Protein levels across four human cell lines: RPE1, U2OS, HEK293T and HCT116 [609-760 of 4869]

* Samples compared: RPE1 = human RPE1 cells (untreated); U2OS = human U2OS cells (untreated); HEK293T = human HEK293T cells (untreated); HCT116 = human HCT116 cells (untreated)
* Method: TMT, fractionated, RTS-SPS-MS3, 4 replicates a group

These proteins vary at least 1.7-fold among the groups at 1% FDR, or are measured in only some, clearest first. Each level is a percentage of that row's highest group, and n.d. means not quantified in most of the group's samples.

* LRP12 [Q9Y561]  RPE1 = 100, U2OS = 44, HEK293T = 10, HCT116 = 11
* ERAP1 [Q9NZ08]  RPE1 = 100, U2OS = 52, HEK293T = 13, HCT116 = 16
* TFPI [P10646]  RPE1 = 100, U2OS = 63, HEK293T = 8, HCT116 = 29
* ARID3B [Q8IVW6]  RPE1 = 8, U2OS = 9, HEK293T = 100, HCT116 = 8
* CLYBL [Q8N0X4]  RPE1 = 9, U2OS = 20, HEK293T = 65, HCT116 = 100
* ARHGEF16 [Q5VV41]  RPE1 = 10, U2OS = 11, HEK293T = 20, HCT116 = 100
* AK5 [Q9Y6K8]  RPE1 = 100, U2OS = 14, HEK293T = 12, HCT116 = 8
* EPB41 [P11171]  RPE1 = 13, U2OS = 17, HEK293T = 100, HCT116 = 31
* DLG5 [Q8TDM6]  RPE1 = 100, U2OS = 58, HEK293T = 14, HCT116 = 32
* GNAQ [P50148]  RPE1 = 100, U2OS = 7, HEK293T = 48, HCT116 = 38
* SYNM [O15061]  RPE1 = 100, U2OS = 8, HEK293T = 10, HCT116 = 8
* IFIT1 [P09914]  RPE1 = 100, U2OS = 22, HEK293T = 10, HCT116 = 16
* CAP2 [P40123]  RPE1 = 100, U2OS = 54, HEK293T = 19, HCT116 = 12
* EPHB2 [P29323]  RPE1 = 100, U2OS = 56, HEK293T = 13, HCT116 = 21
* HS6ST2 [Q96MM7]  RPE1 = 10, U2OS = 15, HEK293T = 68, HCT116 = 100
* FOXC2 [Q99958]  RPE1 = 100, U2OS = 5, HEK293T = 4, HCT116 = 6
* MSH3 [P20585]  RPE1 = 58, U2OS = 47, HEK293T = 100, HCT116 = 11
* PMS2 [P54278]  RPE1 = 47, U2OS = 100, HEK293T = 10, HCT116 = 10
* CRYBG1 [Q9Y4K1]  RPE1 = 8, U2OS = 15, HEK293T = 12, HCT116 = 100
* OPLAH [O14841]  RPE1 = 14, U2OS = 100, HEK293T = 8, HCT116 = 89
* ITPRID2 [P28290]  RPE1 = 21, U2OS = 11, HEK293T = 10, HCT116 = 100
* FDXR [P22570]  RPE1 = 13, U2OS = 100, HEK293T = 11, HCT116 = 22
* MISP [Q8IVT2]  RPE1 = 8, U2OS = 64, HEK293T = 10, HCT116 = 100
* AHR [P35869]  RPE1 = 100, U2OS = 5, HEK293T = 21, HCT116 = 56
* PARP1 [P09874]  RPE1 = 13, U2OS = 27, HEK293T = 100, HCT116 = 34
* ERRFI1 [Q9UJM3]  RPE1 = 30, U2OS = 15, HEK293T = 8, HCT116 = 100
* SH3GL2 [Q99962]  RPE1 = 7, U2OS = 91, HEK293T = 100, HCT116 = 6
* HYI [Q5T013]  RPE1 = 100, U2OS = 6, HEK293T = 17, HCT116 = 13
* LPXN [O60711]  RPE1 = 84, U2OS = 100, HEK293T = 8, HCT116 = 6
* MYH9 [P35579]  RPE1 = 100, U2OS = 51, HEK293T = 14, HCT116 = 24
* HOMER3 [Q9NSC5]  RPE1 = 100, U2OS = 47, HEK293T = 11, HCT116 = 31
* STAT6 [P42226]  RPE1 = 100, U2OS = 36, HEK293T = 8, HCT116 = 20
* FMN2 [Q9NZ56]  RPE1 = 100, U2OS = 9, HEK293T = 25, HCT116 = 7
* PLIN2 [Q99541]  RPE1 = 21, U2OS = 100, HEK293T = 9, HCT116 = 17
* PXDN [Q92626]  RPE1 = 100, U2OS = 41, HEK293T = 15, HCT116 = 10
* PITPNC1 [Q9UKF7]  RPE1 = 10, U2OS = 18, HEK293T = 33, HCT116 = 100
* ACTN1 [P12814]  RPE1 = 100, U2OS = 81, HEK293T = 14, HCT116 = 29
* CD151 [P48509]  RPE1 = 100, U2OS = 40, HEK293T = 10, HCT116 = 32
* ME3 [Q16798]  RPE1 = 100, U2OS = 4, HEK293T = 8, HCT116 = 39
* CRABP2 [P29373]  RPE1 = 9, U2OS = 38, HEK293T = 8, HCT116 = 100
* RADX [Q6NSI4]  RPE1 = 8, U2OS = 9, HEK293T = 100, HCT116 = 16
* S100A2 [P29034]  RPE1 = 3, U2OS = 100, HEK293T = 2, HCT116 = 10
* UGCG [Q16739]  RPE1 = 100, U2OS = 10, HEK293T = 13, HCT116 = 17
* AJUBA [Q96IF1]  RPE1 = 72, U2OS = 100, HEK293T = 11, HCT116 = 37
* MTUS1 [Q9ULD2]  RPE1 = 11, U2OS = 40, HEK293T = 24, HCT116 = 100
* SDC4 [P31431]  RPE1 = 59, U2OS = 100, HEK293T = 11, HCT116 = 36
* RAB6B [Q9NRW1]  RPE1 = 8, U2OS = 100, HEK293T = 90, HCT116 = 52
* ZC3HAV1L [Q96H79]  RPE1 = 12, U2OS = 48, HEK293T = 100, HCT116 = 32
* RUNX1 [Q01196]  RPE1 = 74, U2OS = 100, HEK293T = 10, HCT116 = 31
* PROSER2 [Q86WR7]  RPE1 = 10, U2OS = 88, HEK293T = 76, HCT116 = 100
* PTN [P21246]  RPE1 = 90, U2OS = 100, HEK293T = 9, HCT116 = 14
* NR3C1 [P04150]  RPE1 = 100, U2OS = 53, HEK293T = 29, HCT116 = 14
* TAGLN2 [P37802]  RPE1 = 100, U2OS = 93, HEK293T = 22, HCT116 = 13
* CALD1 [Q05682]  RPE1 = 100, U2OS = 44, HEK293T = 13, HCT116 = 13
* ITPR3 [Q14573]  RPE1 = 59, U2OS = 20, HEK293T = 14, HCT116 = 100
* TSTD1 [Q8NFU3]  RPE1 = 7, U2OS = 65, HEK293T = 11, HCT116 = 100
* TPM2 [P07951]  RPE1 = 100, U2OS = 59, HEK293T = 11, HCT116 = 32
* NIBAN1 [Q9BZQ8]  RPE1 = 100, U2OS = 6, HEK293T = 11, HCT116 = 45
* ADGRE5 [P48960]  RPE1 = 58, U2OS = 100, HEK293T = 15, HCT116 = 98
* DCBLD1 [Q8N8Z6]  RPE1 = 100, U2OS = 55, HEK293T = 19, HCT116 = 13
* HDHD3 [Q9BSH5]  RPE1 = 44, U2OS = 8, HEK293T = 100, HCT116 = 80
* PCYT1A [P49585]  RPE1 = 100, U2OS = 10, HEK293T = 44, HCT116 = 55
* TPM1 [P09493]  RPE1 = 100, U2OS = 44, HEK293T = 9, HCT116 = 13
* RIGI [O95786]  RPE1 = 100, U2OS = 78, HEK293T = 14, HCT116 = 55
* LPP [Q93052]  RPE1 = 100, U2OS = 52, HEK293T = 14, HCT116 = 27
* PARP4 [Q9UKK3]  RPE1 = 100, U2OS = 59, HEK293T = 15, HCT116 = 86
* AFAP1 [Q8N556]  RPE1 = 100, U2OS = 19, HEK293T = 12, HCT116 = 16
* HEG1 [Q9ULI3]  RPE1 = 100, U2OS = 61, HEK293T = 18, HCT116 = 11
* RTN4 [Q9NQC3]  RPE1 = 100, U2OS = 45, HEK293T = 14, HCT116 = 27
* SLC12A7 [Q9Y666]  RPE1 = 11, U2OS = 100, HEK293T = 49, HCT116 = 77
* DDX60L [Q5H9U9]  RPE1 = 87, U2OS = 100, HEK293T = 9, HCT116 = 29
* EFHD1 [Q9BUP0]  RPE1 = 4, U2OS = 15, HEK293T = 100, HCT116 = 4
* ALPP [P05187]  RPE1 = 6, U2OS = 100, HEK293T = 7, HCT116 = 8
* JAM3 [Q9BX67]  RPE1 = 100, U2OS = 86, HEK293T = 90, HCT116 = 4
* FRMD4A [Q9P2Q2]  RPE1 = 100, U2OS = 35, HEK293T = 14, HCT116 = 11
* INA [Q16352]  RPE1 = 10, U2OS = 9, HEK293T = 100, HCT116 = 8
* RGS20 [O76081]  RPE1 = 100, U2OS = 6, HEK293T = 6, HCT116 = 11
* CDK8 [P49336]  RPE1 = 10, U2OS = 17, HEK293T = 100, HCT116 = 28
* IL6ST [P40189]  RPE1 = 100, U2OS = 28, HEK293T = 17, HCT116 = 12
* PLCB2 [Q00722]  RPE1 = 7, U2OS = 100, HEK293T = 7, HCT116 = 5
* GDPD1 [Q8N9F7]  RPE1 = 9, U2OS = 32, HEK293T = 100, HCT116 = 63
* SLC12A4 [Q9UP95]  RPE1 = 100, U2OS = 75, HEK293T = 14, HCT116 = 20
* NTN1 [O95631]  RPE1 = 3, U2OS = 100, HEK293T = 35, HCT116 = 14
* ATP2B4 [P23634]  RPE1 = 100, U2OS = 19, HEK293T = 10, HCT116 = 16
* ITGBL1 [O95965]  RPE1 = 74, U2OS = 100, HEK293T = 5, HCT116 = 4
* FGD4 [F8VWL3]  RPE1 = 100, U2OS = 10, HEK293T = 10, HCT116 = 19
* ARHGAP18 [Q8N392]  RPE1 = 100, U2OS = 12, HEK293T = 12, HCT116 = 96
* ATL3 [Q6DD88]  RPE1 = 100, U2OS = 58, HEK293T = 15, HCT116 = 21
* DDX43 [Q9NXZ2]  RPE1 = 7, U2OS = 100, HEK293T = 5, HCT116 = 4
* ARG2 [P78540]  RPE1 = 12, U2OS = 100, HEK293T = 79, HCT116 = 12
* ARHGEF40 [Q8TER5]  RPE1 = 60, U2OS = 100, HEK293T = 16, HCT116 = 12
* EPM2AIP1 [Q7L775]  RPE1 = 100, U2OS = 70, HEK293T = 11, HCT116 = 33
* KIF5C [O60282]  RPE1 = 13, U2OS = 67, HEK293T = 100, HCT116 = 42
* LACTB [P83111]  RPE1 = 100, U2OS = 61, HEK293T = 22, HCT116 = 14
* PLEK2 [Q9NYT0]  RPE1 = 9, U2OS = 100, HEK293T = 10, HCT116 = 91
* MYO5C [Q9NQX4]  RPE1 = 33, U2OS = 8, HEK293T = 34, HCT116 = 100
* PAGE2 [Q7Z2X7]  RPE1 = 2, U2OS = 100, HEK293T = <1, HCT116 = <1
* OSMR [Q99650]  RPE1 = 100, U2OS = 94, HEK293T = 9, HCT116 = 58
* SOWAHC [Q53LP3]  RPE1 = 40, U2OS = 100, HEK293T = 14, HCT116 = 48
* MYADM [Q96S97]  RPE1 = 100, U2OS = 36, HEK293T = 12, HCT116 = 34
* CIBAR1 [A1XBS5]  RPE1 = 33, U2OS = 10, HEK293T = 19, HCT116 = 100
* LCP1 [P13796]  RPE1 = 7, U2OS = 100, HEK293T = 8, HCT116 = 21
* CHDH [Q8NE62]  RPE1 = 12, U2OS = 12, HEK293T = 100, HCT116 = 51
* ZMYM2 [Q9UBW7]  RPE1 = 64, U2OS = 96, HEK293T = 100, HCT116 = 11
* VCL [P18206]  RPE1 = 100, U2OS = 25, HEK293T = 14, HCT116 = 19
* HOXB6 [P17509]  RPE1 = 3, U2OS = 8, HEK293T = 100, HCT116 = 10
* IGSF3 [O75054]  RPE1 = 7, U2OS = 85, HEK293T = 71, HCT116 = 100
* PAG1 [Q9NWQ8]  RPE1 = 48, U2OS = 23, HEK293T = 100, HCT116 = 12
* PPP1R13L [Q8WUF5]  RPE1 = 96, U2OS = 100, HEK293T = 15, HCT116 = 45
* TP53I3 [Q53FA7]  RPE1 = 54, U2OS = 100, HEK293T = 11, HCT116 = 13
* IRS2 [Q9Y4H2]  RPE1 = 100, U2OS = 8, HEK293T = 35, HCT116 = 73
* PALLD [Q8WX93]  RPE1 = 100, U2OS = 99, HEK293T = 16, HCT116 = 55
* TRIOBP [Q9H2D6]  RPE1 = 100, U2OS = 27, HEK293T = 13, HCT116 = 40
* ZNF532 [Q9HCE3]  RPE1 = 45, U2OS = 100, HEK293T = 11, HCT116 = 13
* DNASE1L1 [P49184]  RPE1 = 100, U2OS = 77, HEK293T = 11, HCT116 = 14
* L3HYPDH [Q96EM0]  RPE1 = 100, U2OS = 65, HEK293T = 52, HCT116 = 11
* FAS [P25445]  RPE1 = 100, U2OS = 85, HEK293T = 11, HCT116 = 27
* ZNF503 [Q96F45]  RPE1 = 12, U2OS = 14, HEK293T = 100, HCT116 = 15
* GALE [Q14376]  RPE1 = 76, U2OS = 100, HEK293T = 16, HCT116 = 87
* RASA3 [Q14644]  RPE1 = 100, U2OS = 26, HEK293T = 15, HCT116 = 29
* ALDH1A2 [O94788]  RPE1 = 42, U2OS = 8, HEK293T = 100, HCT116 = 42
* RHPN2 [Q8IUC4]  RPE1 = 32, U2OS = 58, HEK293T = 13, HCT116 = 100
* ACADVL [P49748]  RPE1 = 100, U2OS = 81, HEK293T = 16, HCT116 = 59
* ECE1 [P42892]  RPE1 = 100, U2OS = 38, HEK293T = 15, HCT116 = 21
* SYT1 [P21579]  RPE1 = 39, U2OS = 14, HEK293T = 14, HCT116 = 100
* NIBAN2 [Q96TA1]  RPE1 = 100, U2OS = 33, HEK293T = 14, HCT116 = 47
* ARHGEF17 [Q96PE2]  RPE1 = 81, U2OS = 100, HEK293T = 14, HCT116 = 30
* EHBP1L1 [Q8N3D4]  RPE1 = 84, U2OS = 100, HEK293T = 15, HCT116 = 96
* BCAR3 [O75815]  RPE1 = 100, U2OS = 36, HEK293T = 13, HCT116 = 32
* LOXL4 [Q96JB6]  RPE1 = 7, U2OS = 100, HEK293T = 8, HCT116 = 9
* CAND2 [O75155]  RPE1 = 73, U2OS = 15, HEK293T = 100, HCT116 = 19
* MYL4 [P12829]  RPE1 = 24, U2OS = 100, HEK293T = 16, HCT116 = 7
* BCR [P11274]  RPE1 = 100, U2OS = 15, HEK293T = 61, HCT116 = 44
* ITGA6 [P23229]  RPE1 = 40, U2OS = 37, HEK293T = 14, HCT116 = 100
* PCDH9 [Q9HC56]  RPE1 = 21, U2OS = 17, HEK293T = 100, HCT116 = 10
* PDLIM2 [Q96JY6]  RPE1 = 40, U2OS = 100, HEK293T = 13, HCT116 = 49
* ARHGAP29 [Q52LW3]  RPE1 = 96, U2OS = 60, HEK293T = 14, HCT116 = 100
* AMPD3 [Q01432]  RPE1 = 47, U2OS = 10, HEK293T = 11, HCT116 = 100
* EPPK1 [P58107]  RPE1 = 17, U2OS = 54, HEK293T = 40, HCT116 = 100
* LAMC2 [Q13753]  RPE1 = 13, U2OS = 100, HEK293T = 8, HCT116 = 40
* HSPG2 [P98160]  RPE1 = 100, U2OS = 51, HEK293T = 9, HCT116 = 13
* PIEZO1 [Q92508]  RPE1 = 100, U2OS = 52, HEK293T = 16, HCT116 = 26
* HERC4 [Q5GLZ8]  RPE1 = 100, U2OS = 33, HEK293T = 16, HCT116 = 20
* AGRN [O00468]  RPE1 = 78, U2OS = 100, HEK293T = 17, HCT116 = 12
* CAPN5 [O15484]  RPE1 = 96, U2OS = 100, HEK293T = 16, HCT116 = 26
* ARMC9 [Q7Z3E5]  RPE1 = 100, U2OS = 19, HEK293T = 28, HCT116 = 14
* TPPP3 [Q9BW30]  RPE1 = 18, U2OS = 12, HEK293T = 100, HCT116 = 11
* AIFM2 [Q9BRQ8]  RPE1 = 69, U2OS = 100, HEK293T = 15, HCT116 = 93
* FADS3 [Q9Y5Q0]  RPE1 = 100, U2OS = 75, HEK293T = 12, HCT116 = 37
* HSPA2 [P54652]  RPE1 = 100, U2OS = 9, HEK293T = 27, HCT116 = 24
* SHROOM2 [Q13796]  RPE1 = 45, U2OS = 88, HEK293T = 13, HCT116 = 100
* JCAD [Q9P266]  RPE1 = 13, U2OS = 72, HEK293T = 48, HCT116 = 100